Title: Anionic metabolites in mouse bronchoalveolar lavage fluid over four weeks after bleomycin lung injury

Bleomycin instilled into the trachea of male C57BL/6 mice damages the alveolar epithelium, causing inflammation followed by fibrosis. Controls received saline. Bronchoalveolar lavage fluid was sampled 1, 2 or 4 weeks later and analysed by untargeted reversed-phase LC-MS in negative ion mode.

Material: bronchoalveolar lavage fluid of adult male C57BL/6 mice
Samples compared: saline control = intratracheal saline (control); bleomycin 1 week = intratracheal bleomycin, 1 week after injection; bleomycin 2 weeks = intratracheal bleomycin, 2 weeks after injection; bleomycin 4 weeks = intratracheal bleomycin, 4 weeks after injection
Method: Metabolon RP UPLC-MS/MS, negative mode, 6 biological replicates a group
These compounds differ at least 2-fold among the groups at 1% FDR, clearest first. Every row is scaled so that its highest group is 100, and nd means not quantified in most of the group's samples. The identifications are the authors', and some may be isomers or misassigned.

Equol sulfate: saline control = 6, bleomycin 1 week = 44, bleomycin 2 weeks = 100, bleomycin 4 weeks = 78; Indoxyl sulfate: saline control = 7, bleomycin 1 week = 39, bleomycin 2 weeks = 100, bleomycin 4 weeks = 51; p-Cresol sulfate: saline control = 3, bleomycin 1 week = 65, bleomycin 2 weeks = 100, bleomycin 4 weeks = 22; LPE P-16:0 (tentative): saline control = 9, bleomycin 1 week = 43, bleomycin 2 weeks = 100, bleomycin 4 weeks = 38; Phenol sulfate: saline control = 16, bleomycin 1 week = 9, bleomycin 2 weeks = 100, bleomycin 4 weeks = 65; MG 16:1 (tentative): saline control = 10, bleomycin 1 week = 38, bleomycin 2 weeks = 100, bleomycin 4 weeks = 40; LPE 16:0: saline control = 14, bleomycin 1 week = 59, bleomycin 2 weeks = 100, bleomycin 4 weeks = 30; Histidine: saline control = 15, bleomycin 1 week = 100, bleomycin 2 weeks = 80, bleomycin 4 weeks = 22; MG 18:2: saline control = 20, bleomycin 1 week = 75, bleomycin 2 weeks = 100, bleomycin 4 weeks = 39; Linoleic acid: saline control = 16, bleomycin 1 week = 100, bleomycin 2 weeks = 64, bleomycin 4 weeks = 36; Arachidonic acid: saline control = 21, bleomycin 1 week = 90, bleomycin 2 weeks = 100, bleomycin 4 weeks = 39; 2'-Deoxyuridine: saline control = 21, bleomycin 1 week = 100, bleomycin 2 weeks = 65, bleomycin 4 weeks = 32; Phenylacetylglycine: saline control = 15, bleomycin 1 week = 32, bleomycin 2 weeks = 100, bleomycin 4 weeks = 50; Hippuric acid: saline control = 20, bleomycin 1 week = 57, bleomycin 2 weeks = 100, bleomycin 4 weeks = 80; Methyl glucopyranoside: saline control = 29, bleomycin 1 week = 100, bleomycin 2 weeks = 91, bleomycin 4 weeks = 53; Cytidine: saline control = 23, bleomycin 1 week = 100, bleomycin 2 weeks = 66, bleomycin 4 weeks = 41; FA 18:3: saline control = 22, bleomycin 1 week = 100, bleomycin 2 weeks = 74, bleomycin 4 weeks = 42; Aconitic acid: saline control = 28, bleomycin 1 week = 96, bleomycin 2 weeks = 100, bleomycin 4 weeks = 53; 3-(4-Hydroxyphenyl)lactic acid: saline control = 30, bleomycin 1 week = 100, bleomycin 2 weeks = 88, bleomycin 4 weeks = 45; Citric acid: saline control = 30, bleomycin 1 week = 91, bleomycin 2 weeks = 100, bleomycin 4 weeks = 45; Pseudouridine: saline control = 33, bleomycin 1 week = 100, bleomycin 2 weeks = 97, bleomycin 4 weeks = 55; 1,5-Anhydroglucitol: saline control = 28, bleomycin 1 week = 100, bleomycin 2 weeks = 88, bleomycin 4 weeks = 42; Sulfate (tentative): saline control = 36, bleomycin 1 week = 100, bleomycin 2 weeks = 79, bleomycin 4 weeks = 53; Oleic acid or Vaccenic acid: saline control = 30, bleomycin 1 week = 100, bleomycin 2 weeks = 70, bleomycin 4 weeks = 50; Uridine: saline control = 34, bleomycin 1 week = 100, bleomycin 2 weeks = 69, bleomycin 4 weeks = 40; Hexanoylglycine: saline control = 22, bleomycin 1 week = 100, bleomycin 2 weeks = 31, bleomycin 4 weeks = 38.
N-Acetylmethionine: saline control = 33, bleomycin 1 week = 96, bleomycin 2 weeks = 100, bleomycin 4 weeks = 66; Uric acid: saline control = 27, bleomycin 1 week = 100, bleomycin 2 weeks = 74, bleomycin 4 weeks = 41; LPG 16:0 (tentative): saline control = 41, bleomycin 1 week = 39, bleomycin 2 weeks = 91, bleomycin 4 weeks = 100; Thymidine: saline control = 41, bleomycin 1 week = 100, bleomycin 2 weeks = 83, bleomycin 4 weeks = 52; Catechol sulfate: saline control = 27, bleomycin 1 week = 41, bleomycin 2 weeks = 100, bleomycin 4 weeks = 87; Methionine: saline control = 43, bleomycin 1 week = 100, bleomycin 2 weeks = 95, bleomycin 4 weeks = 43; MG 18:1: saline control = 39, bleomycin 1 week = 65, bleomycin 2 weeks = 100, bleomycin 4 weeks = 57; 2-Aminophenol sulfate: saline control = 41, bleomycin 1 week = 46, bleomycin 2 weeks = 90, bleomycin 4 weeks = 100; Malic acid: saline control = 45, bleomycin 1 week = 91, bleomycin 2 weeks = 100, bleomycin 4 weeks = 50.

Gut microbial and dietary sulfate conjugates that normally circulate in plasma, such as p-cresol sulfate, indoxyl sulfate, phenol sulfate and equol sulfate, are low in saline lavage and peak two weeks after bleomycin. This most likely reflects plasma leaking into the injured airspaces, not production in the lung. Free fatty acids such as linoleic and arachidonic acid also rise after injury.